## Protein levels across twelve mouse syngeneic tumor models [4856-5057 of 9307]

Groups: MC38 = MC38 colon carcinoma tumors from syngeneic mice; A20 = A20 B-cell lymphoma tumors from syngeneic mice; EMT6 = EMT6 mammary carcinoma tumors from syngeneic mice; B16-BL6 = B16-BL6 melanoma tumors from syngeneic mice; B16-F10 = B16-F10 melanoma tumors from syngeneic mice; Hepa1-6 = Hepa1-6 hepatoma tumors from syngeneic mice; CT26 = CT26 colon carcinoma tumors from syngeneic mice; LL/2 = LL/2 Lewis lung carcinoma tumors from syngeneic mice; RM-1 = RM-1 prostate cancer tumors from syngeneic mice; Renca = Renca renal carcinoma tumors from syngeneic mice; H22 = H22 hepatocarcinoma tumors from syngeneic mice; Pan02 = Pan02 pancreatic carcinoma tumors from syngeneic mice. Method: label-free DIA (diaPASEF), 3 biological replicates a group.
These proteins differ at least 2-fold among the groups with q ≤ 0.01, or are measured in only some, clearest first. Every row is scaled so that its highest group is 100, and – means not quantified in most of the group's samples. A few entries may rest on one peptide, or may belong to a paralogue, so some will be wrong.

gene	protein name	MC38	A20	EMT6	B16-BL6	B16-F10	Hepa1-6	CT26	LL/2	RM-1	Renca	H22	Pan02
Trim21	E3 ubiquitin-protein ligase TRIM21	100	52	70	26	24	80	53	39	58	36	41	92
Timm50	Mitochondrial import inner membrane translocase subunit TIM50	62	84	31	84	100	40	74	46	38	35	32	33
Nat9	Alpha/beta-tubulin-N-acetyltransferase 9	43	100	47	39	22	40	59	18	39	70	69	52
Gpn2	GPN-loop GTPase 2	49	100	48	50	34	25	39	62	25	45	70	43
Zdhhc21	Palmitoyltransferase ZDHHC21	47	74	34	62	98	46	76	45	100	28	35	34
Stard5	StAR-related lipid transfer protein 5	58	100	39	42	31	56	36	30	27	89	31	42
Mpst	3-mercaptopyruvate sulfurtransferase	32	38	38	37	45	27	52	46	35	100	53	46
Dnajb12	DnaJ homolog subfamily B member 12	78	41	47	96	100	35	45	87	61	54	34	37
Clk4	Dual specificity protein kinase CLK4	37	100	37	65	82	44	42	73	82	33	48	29
B3galt6	Beta-1,3-galactosyltransferase 6	100	44	38	66	47	30	60	98	92	80	62	61
Iba57	Iron-sulfur cluster assembly factor IBA57, mitochondrial	55	74	35	100	93	51	28	56	46	54	65	34
Peg3	Paternally-expressed gene 3 protein	–	–	12	30	–	68	10	59	100	–	–	14
Phactr1	Phosphatase and actin regulator 1	70	35	100	26	22	67	43	58	52	32	71	57
Masp1	Mannan-binding lectin serine protease 1	32	17	87	30	37	30	42	21	30	81	68	100
Ston2	Stonin-2	43	–	26	–	–	34	–	8	100	–	–	20
Maz	Myc-associated zinc finger protein	40	100	23	44	36	40	32	29	43	26	32	25
St6galnac4	Alpha-N-acetyl-neuraminyl-2,3-beta-galactosyl-1,3-N-acetyl-galactosaminide alpha-2,6-sialyltransferase	50	73	72	51	52	25	53	41	35	49	100	21
Atp6v1b1	V-type proton ATPase subunit B, kidney isoform	32	31	31	100	61	26	26	18	15	55	31	26
Rarg	Retinoic acid receptor gamma	27	17	38	17	21	19	100	38	25	21	20	53
Snd1	Staphylococcal nuclease domain-containing protein 1	69	64	99	100	77	68	83	65	88	54	36	76
Rundc3a	RUN domain-containing protein 3A	–	–	–	–	–	33	–	27	100	14	–	–
Wasf1	Actin-binding protein WASF1	15	9	19	61	100	–	–	24	16	10	6	14
Yars1	Tyrosine--tRNA ligase, cytoplasmic	81	100	85	56	34	37	39	54	68	89	63	59
Wdr73	Integrator complex assembly factor WDR73	39	100	37	34	30	58	29	35	33	33	49	32
Hacd3	Very-long-chain (3R)-3-hydroxyacyl-CoA dehydratase 3	55	66	33	52	100	42	34	54	28	65	33	45
Fam136a	Protein FAM136A	38	69	33	66	100	67	45	32	35	48	38	31
Uqcrfs1	Cytochrome b-c1 complex subunit Rieske, mitochondrial	33	41	32	66	100	25	53	33	34	39	41	31
Adcy5	Adenylate cyclase type 5	53	27	87	50	64	84	67	58	56	54	45	100
Ccdc117	Coiled-coil domain-containing protein 117	34	100	22	53	36	58	32	68	51	24	63	31
Brat1	Integrator complex assembly factor BRAT1	62	100	39	43	31	42	48	40	48	66	71	49
Cxxc4	CXXC-type zinc finger protein 4	55	–	63	20	22	100	29	24	20	17	40	80
Coq7	NADPH-dependent 3-demethoxyubiquinone 3-hydroxylase, mitochondrial	77	96	52	69	96	56	88	40	45	35	100	30
Ccl6	C-C motif chemokine 6	23	11	100	13	16	46	33	50	9	24	50	8
Ckmt2	Creatine kinase S-type, mitochondrial	51	25	42	89	51	40	19	23	13	32	100	92
Eno2	Gamma-enolase	12	25	83	63	22	37	45	9	24	100	50	27
Sh3bp2	SH3 domain-binding protein 2	77	22	73	33	29	28	70	40	71	100	35	71
Exoc2	Exocyst complex component 2	72	38	77	73	53	90	85	59	54	76	84	100
Polr1e	DNA-directed RNA polymerase I subunit RPA49	55	100	37	40	46	44	49	62	60	35	87	30
Tmem214	Transmembrane protein 214	53	50	63	87	100	29	40	52	43	41	35	43
Ssh3	Protein phosphatase Slingshot homolog 3	23	12	47	–	–	100	14	47	15	40	28	70
Runx2	Runt-related transcription factor 2	72	33	100	35	35	27	79	60	69	53	50	92
Wdr12	Ribosome biogenesis protein WDR12	62	100	40	62	75	52	54	87	85	37	51	33
Sec61a2	Protein transport protein Sec61 subunit alpha isoform 2	54	41	66	75	100	25	62	47	55	41	55	55
Dusp28	Dual specificity phosphatase 28	18	35	15	28	16	100	35	35	21	82	50	50
Cthrc1	Collagen triple helix repeat-containing protein 1	–	–	100	4	5	7	11	7	5	7	18	49
Hoxa7	Homeobox protein Hox-A7	3	15	–	–	–	–	–	28	–	10	–	100
Exoc1	Exocyst complex component 1	75	40	82	73	54	100	88	63	56	76	85	94
Lsm10	U7 snRNA-associated Sm-like protein LSm10	74	52	34	62	70	57	32	41	43	26	100	36
Cpsf2	Cleavage and polyadenylation specificity factor subunit 2	51	100	52	48	62	38	66	54	80	51	45	52
Dsg2	Desmoglein-2	7	13	18	16	21	100	20	19	10	4	8	12
Cyb5r1	NADH-cytochrome b5 reductase 1	100	38	46	34	39	43	89	46	32	68	35	42
Tstd3	Thiosulfate sulfurtransferase/rhodanese-like domain-containing protein 3	42	100	48	39	47	38	52	38	39	74	56	27
Pex13	Peroxisomal membrane protein PEX13	48	45	48	60	100	24	34	72	74	45	48	52
Alg1	Chitobiosyldiphosphodolichol beta-mannosyltransferase	99	56	49	83	95	44	71	68	49	100	30	53
Cdk5rap1	Mitochondrial tRNA methylthiotransferase CDK5RAP1	59	44	52	52	79	56	74	45	43	100	51	25
Cdk1	Cyclin-dependent kinase 1	90	85	84	49	50	58	80	71	87	30	100	40
Mrpl44	Large ribosomal subunit protein mL44	68	75	31	79	100	47	53	60	52	54	39	36
Rprd2	Regulation of nuclear pre-mRNA domain-containing protein 2	30	42	39	66	68	46	52	40	100	33	44	30
Ttc1	Tetratricopeptide repeat protein 1	35	45	40	80	61	51	49	58	72	46	100	53
Q9CRC3	UPF0235 protein C15orf40 homolog	47	34	34	70	47	100	33	25	54	61	53	48
Gnpat	Dihydroxyacetone phosphate acyltransferase	43	48	55	99	100	45	49	60	50	81	30	33
Ndufb4	NADH dehydrogenase [ubiquinone] 1 beta subcomplex subunit 4	45	51	39	55	100	24	55	40	41	71	37	47
Csnk2a2	Casein kinase II subunit alpha'	71	52	75	41	71	61	64	64	46	62	100	39
Bin3	Bridging integrator 3	54	51	75	71	100	53	81	31	64	76	78	68
Rdh13	Retinol dehydrogenase 13	85	55	30	82	100	73	53	56	47	42	42	30
Eri3	ERI1 exoribonuclease 3	87	78	92	41	38	60	80	77	75	42	39	100
Nopchap1	NOP protein chaperone 1	46	100	53	25	21	40	44	55	58	32	33	22
Iglc2	Ig lambda-2 chain C region	40	11	61	41	26	75	32	34	14	27	72	100
Ssr1	Translocon-associated protein subunit alpha	36	36	73	60	100	26	58	43	50	32	39	42
Alg5	Dolichyl-phosphate beta-glucosyltransferase	32	47	37	61	100	40	55	46	74	35	43	40
Elmod2	ELMO domain-containing protein 2	46	35	34	56	100	33	36	41	40	70	29	39
Ube2e2	Ubiquitin-conjugating enzyme E2 E2	50	–	43	91	18	45	77	33	76	100	32	72
Sec31a	Protein transport protein Sec31A	69	40	94	58	36	99	79	56	75	75	67	100
Ctsa	Lysosomal protective protein	100	37	50	54	75	56	34	68	69	65	39	77
Slc25a46	Mitochondrial outer membrane protein SLC25A46	47	58	44	78	68	44	100	62	53	56	26	51
S1pr2	Sphingosine 1-phosphate receptor 2	49	22	100	77	87	26	31	63	75	31	53	84
Sumo2	Small ubiquitin-related modifier 2	66	92	38	30	21	75	41	47	59	46	72	100
Dctn1	Dynactin subunit 1	54	36	100	68	51	90	78	61	44	78	72	88
Ctcf	Transcriptional repressor CTCF	56	100	35	40	43	40	48	51	50	33	34	31
Cers2	Ceramide synthase 2	35	28	43	62	100	30	50	52	70	36	29	28
Uqcr10	Cytochrome b-c1 complex subunit 9	28	49	34	88	100	29	57	35	32	42	50	39
Map3k2	Mitogen-activated protein kinase kinase kinase 2	96	42	100	50	32	78	89	87	72	93	59	76
Ech1	Delta(3,5)-Delta(2,4)-dienoyl-CoA isomerase, mitochondrial	31	25	55	72	62	48	100	32	39	82	62	49
Mtrex	Exosome RNA helicase MTR4	63	100	49	49	63	57	52	60	67	37	67	42
Poc1a	POC1 centriolar protein homolog A	44	100	45	48	96	26	31	72	51	37	56	35
Ttc7b	Tetratricopeptide repeat protein 7B	41	38	42	83	100	34	57	42	50	81	34	47
Rps6kb1	Ribosomal protein S6 kinase beta-1	38	100	32	54	43	34	35	54	50	33	41	44
Nr4a1	Nuclear receptor subfamily 4 group A member 1	6	–	–	75	100	18	–	9	–	–	–	39
Mms22l	Protein MMS22-like	82	100	45	78	76	42	56	86	54	65	66	32
Actr3	Actin-related protein 3	63	70	90	48	36	99	59	60	60	67	91	100
Col6a6	Collagen alpha-6(VI) chain	21	26	27	15	28	26	13	14	10	21	100	20
Ttc8	Tetratricopeptide repeat protein 8	40	30	46	54	85	29	87	78	62	–	28	100
Cbx8	Chromobox protein homolog 8	37	53	26	91	100	41	42	40	60	57	34	32
Atpaf2	ATP synthase mitochondrial F1 complex assembly factor 2	46	100	31	62	61	44	61	44	63	45	61	39
Bicd2	Protein bicaudal D homolog 2	41	38	100	75	58	45	64	57	57	66	82	75
Arpc4	Actin-related protein 2/3 complex subunit 4	65	84	100	53	36	95	65	68	67	80	82	99
Rrp8	Ribosomal RNA-processing protein 8	69	100	37	56	62	44	47	62	83	28	34	31
Trabd	TraB domain-containing protein	31	35	49	78	79	30	80	69	59	100	43	62
Slc7a8	Large neutral amino acids transporter small subunit 2	86	17	100	87	46	29	74	53	15	86	76	82
Marchf5	E3 ubiquitin-protein ligase MARCHF5	50	42	38	71	100	73	45	49	46	61	32	46
Ammecr1	Nuclear protein AMMECR1	87	100	84	32	27	37	38	61	47	55	53	54
Glul	Glutamine synthetase	33	42	43	25	29	42	50	49	21	41	100	31
Ctsz	Cathepsin Z	66	69	50	67	82	100	37	61	35	83	57	66
Tbcd	Tubulin-specific chaperone D	71	40	41	68	51	70	38	79	43	100	92	68
Lars2	Probable leucine--tRNA ligase, mitochondrial	84	69	31	82	100	58	75	88	66	68	46	44
Polr1f	DNA-directed RNA polymerase I subunit RPA43	40	94	32	31	48	33	43	100	51	33	52	32
Exoc5	Exocyst complex component 5	77	38	84	58	46	91	85	60	52	67	77	100
Pank2	Pantothenate kinase 2, mitochondrial	54	55	67	49	30	83	44	70	100	68	64	67
Fyb1	FYN-binding protein 1	81	33	72	50	21	56	75	48	47	55	81	100
Gas7	Growth arrest-specific protein 7	44	29	54	53	65	58	56	79	25	52	72	100
Inmt	Indolethylamine N-methyltransferase	–	–	39	–	12	7	40	14	11	89	4	100
Rab2b	Ras-related protein Rab-2B	55	54	73	100	85	30	77	32	55	70	37	68
Polr1c	DNA-directed RNA polymerases I and III subunit RPAC1	63	100	42	46	52	60	48	56	61	38	73	35
Sik2	Serine/threonine-protein kinase SIK2	98	45	56	81	84	73	71	51	38	52	32	100
Foxf1	Forkhead box protein F1	28	–	15	–	–	–	100	13	20	99	–	43
Gramd2b	GRAM domain-containing protein 2B	47	100	41	33	32	33	11	42	30	85	49	29
Chaf1a	Chromatin assembly factor 1 subunit A	77	88	49	72	98	45	81	100	80	68	99	30
Usp7	Ubiquitin carboxyl-terminal hydrolase 7	100	92	50	48	44	69	47	56	55	63	42	47
Hspd1	60 kDa heat shock protein, mitochondrial	46	38	32	62	100	35	58	52	33	38	48	22
Pdcd5	Programmed cell death protein 5	50	85	40	45	32	39	49	34	35	40	100	37
F13a1	Coagulation factor XIII A chain	33	18	59	31	24	58	30	100	30	50	89	68
Smpd3	Sphingomyelin phosphodiesterase 3	–	30	28	20	20	100	20	18	–	72	–	5
Gna12	Guanine nucleotide-binding protein subunit alpha-12	55	44	61	44	54	32	72	60	34	30	22	100
Zc3h11a	Zinc finger CCCH domain-containing protein 11A	39	54	37	100	97	61	50	47	98	54	52	22
Mbtps1	Membrane-bound transcription factor site-1 protease	67	31	50	80	100	31	63	59	83	38	29	48
C1galt1c1	C1GALT1-specific chaperone 1	36	90	43	98	100	58	41	42	52	74	55	29
Pced1b	PC-esterase domain-containing protein 1B	16	85	47	–	–	100	54	14	83	40	27	48
Mecr	Enoyl-[acyl-carrier-protein] reductase, mitochondrial	38	72	50	60	60	66	100	96	52	51	58	36
Hmbs	Porphobilinogen deaminase	60	56	42	40	31	40	38	38	36	53	100	57
Vma21	Vacuolar ATPase assembly integral membrane protein Vma21	69	98	46	100	98	24	54	37	29	62	85	27
Cetn2	Centrin-2	61	100	30	56	54	37	54	51	44	43	66	42
Hlx	H2.0-like homeobox protein	40	13	35	10	22	32	69	100	51	8	18	78
Dync1h1	Cytoplasmic dynein 1 heavy chain 1	78	36	100	68	61	81	76	69	43	99	67	74
Kat8	Histone acetyltransferase KAT8	49	100	29	50	52	66	29	45	47	43	72	48
Dus4l	tRNA-dihydrouridine(20a/20b) synthase [NAD(P)+]-like	100	70	22	25	26	29	52	69	24	24	34	33
Camk1d	Calcium/calmodulin-dependent protein kinase type 1D	63	45	100	65	30	35	43	69	49	83	68	95
Pold4	DNA polymerase delta subunit 4	44	53	39	26	16	63	61	39	100	80	46	71
Washc4	WASH complex subunit 4	77	48	69	54	36	74	55	62	43	100	58	59
Mis18bp1	Mis18-binding protein 1	34	100	33	56	73	27	37	53	52	34	78	34
Uvssa	UV-stimulated scaffold protein A	37	100	46	46	51	36	69	65	46	69	23	53
Pan2	PAN2-PAN3 deadenylation complex catalytic subunit Pan2	38	80	43	41	35	100	47	40	43	50	52	33
P01843	Ig lambda-1 chain C region	37	11	72	34	21	67	19	23	38	23	100	93
Csf1	Macrophage colony-stimulating factor 1	45	13	100	14	–	7	46	35	42	23	16	28
Cnpy2	Protein canopy homolog 2	43	52	74	94	74	64	100	46	75	62	38	86
Gtpbp8	GTP-binding protein 8	63	38	29	100	91	52	55	35	44	80	25	34
Ndfip1	NEDD4 family-interacting protein 1	52	28	37	34	46	25	61	61	50	28	100	52
Osbpl2	Oxysterol-binding protein-related protein 2	47	53	65	36	34	100	81	71	65	89	43	50
Tmed4	Transmembrane emp24 domain-containing protein 4	19	26	34	56	100	31	33	30	47	28	47	39
Pinx1	PIN2/TERF1-interacting telomerase inhibitor 1	34	100	36	30	50	22	44	51	46	29	47	29
Slc30a7	Zinc transporter 7	71	33	85	54	79	38	67	72	100	65	30	53
Calcrl	Calcitonin gene-related peptide type 1 receptor	28	55	31	23	41	48	37	51	100	30	19	35
Mtbp	Mdm2-binding protein	66	100	37	40	46	43	44	45	49	38	52	23
Chd5	Chromodomain-helicase-DNA-binding protein 5	18	45	84	28	31	54	32	25	100	24	36	56
Dtd2	D-aminoacyl-tRNA deacylase 2	38	44	50	36	28	45	38	100	71	57	72	74
Ltb	Lymphotoxin-beta	–	100	–	–	–	–	–	6	–	–	–	–
Rab18	Ras-related protein Rab-18	100	40	88	79	71	42	82	48	60	50	45	52
Rpp30	Ribonuclease P protein subunit p30	47	54	42	43	45	60	62	66	46	34	100	34
Smyd2	N-lysine methyltransferase SMYD2	28	65	58	67	100	87	56	74	77	66	55	65
Mrpl24	Large ribosomal subunit protein uL24m	71	73	34	78	100	47	56	63	70	80	34	36
Mrps9	Small ribosomal subunit protein uS9m	79	86	31	77	100	65	71	73	70	84	42	39
Cyld	Ubiquitin carboxyl-terminal hydrolase CYLD	45	59	67	35	32	59	55	44	45	100	62	56
Exosc2	Exosome complex component RRP4	69	100	46	37	53	58	61	65	62	34	63	43
Chn2	Beta-chimaerin	16	23	30	46	26	37	17	24	20	47	27	100
Gtf2e2	General transcription factor IIE subunit 2	79	100	36	47	40	46	31	52	66	47	61	32
Speg	Striated muscle-specific serine/threonine-protein kinase	37	31	19	54	47	17	–	23	26	100	7	63
Lamtor3	Ragulator complex protein LAMTOR3	52	49	37	88	100	38	47	42	32	66	36	41
Zbed3	Zinc finger BED domain-containing protein 3	50	100	30	34	31	43	60	36	26	32	19	47
Ik	Protein Red	56	93	40	54	77	36	51	57	82	42	100	41
Uck2	Uridine-cytidine kinase 2	48	68	77	64	54	81	61	100	72	29	80	63
Rbfa	Putative ribosome-binding factor A, mitochondrial	69	61	29	34	46	100	49	61	79	51	34	42
Borcs5	BLOC-1-related complex subunit 5	82	40	51	100	92	83	66	47	37	59	37	69
Pi4ka	Phosphatidylinositol 4-kinase alpha	76	82	65	96	86	54	72	64	40	100	41	72
Myo1c	Unconventional myosin-Ic	70	32	56	45	43	63	100	48	64	41	40	72
Ubqln1	Ubiquilin-1	34	58	81	42	46	72	62	42	56	46	100	49
Pycard	Apoptosis-associated speck-like protein containing a CARD	82	29	35	56	41	44	22	61	23	62	41	100
Timm23	Mitochondrial import inner membrane translocase subunit Tim23	44	72	32	85	100	32	48	37	42	47	30	27
Znf24	Zinc finger protein 24	32	77	32	100	98	47	46	48	56	34	29	28
Ndufaf6	NADH dehydrogenase (ubiquinone) complex I, assembly factor 6	100	45	26	50	79	59	42	61	49	40	43	27
Ogfod1	Prolyl 3-hydroxylase OGFOD1	80	100	71	32	41	49	51	67	52	86	94	45
Angel2	Protein angel homolog 2	33	100	36	51	48	73	74	88	57	61	35	67
Rbmx2	RNA-binding motif protein, X-linked 2	77	100	36	57	74	36	61	87	65	33	55	36
Tmsb10	Thymosin beta-10	32	25	100	63	30	40	31	55	47	65	40	65
Rbm19	Probable RNA-binding protein 19	71	91	43	68	79	55	73	100	72	30	48	33
Lactb2	Endoribonuclease LACTB2	89	46	33	78	44	98	64	100	41	84	79	64
Cand1	Cullin-associated NEDD8-dissociated protein 1	49	62	84	71	33	88	71	80	74	88	100	86
Hbb-y	Hemoglobin subunit epsilon-Y2	20	29	48	93	100	40	26	41	18	65	30	21
Tars2	Threonine--tRNA ligase, mitochondrial	47	61	34	49	61	56	100	48	70	62	30	37
Cbr2	Carbonyl reductase [NADPH] 2	41	10	59	46	30	26	20	100	23	61	54	51
Lmnb2	Lamin-B2	73	63	45	66	100	44	65	91	39	40	31	68
Mtnd4	NADH-ubiquinone oxidoreductase chain 4	42	43	33	55	100	24	52	38	33	71	29	41
Ppil1	Peptidyl-prolyl cis-trans isomerase-like 1	48	100	43	39	48	44	52	56	49	49	33	43
Nemp2	Nuclear envelope integral membrane protein 2	40	100	8	20	23	27	18	29	17	25	25	21
Uri1	Unconventional prefoldin RPB5 interactor	29	100	40	59	57	80	74	31	64	68	68	37
Foxo1	Forkhead box protein O1	19	100	35	22	21	55	27	14	18	22	35	40
Alg8	Dolichyl pyrophosphate Glc1Man9GlcNAc2 alpha-1,3-glucosyltransferase	100	27	32	67	84	33	46	55	35	38	31	33
Cep55	Centrosomal protein of 55 kDa	100	60	72	63	45	53	95	72	62	67	90	34
Slc35d2	Nucleotide sugar transporter SLC35D2	46	59	89	22	19	52	90	30	39	100	54	41
Syvn1	E3 ubiquitin-protein ligase synoviolin	32	100	47	61	95	32	41	68	43	51	34	47
Rhoq	Rho-related GTP-binding protein RhoQ	45	71	49	72	82	35	27	24	25	100	27	56
Pmf1	Polyamine-modulated factor 1	71	100	45	56	61	36	81	78	69	56	66	28
Lrrc47	Leucine-rich repeat-containing protein 47	53	100	38	50	33	64	56	74	63	73	66	52
Arhgap42	Rho GTPase-activating protein 42	41	–	30	23	14	36	27	32	44	13	24	100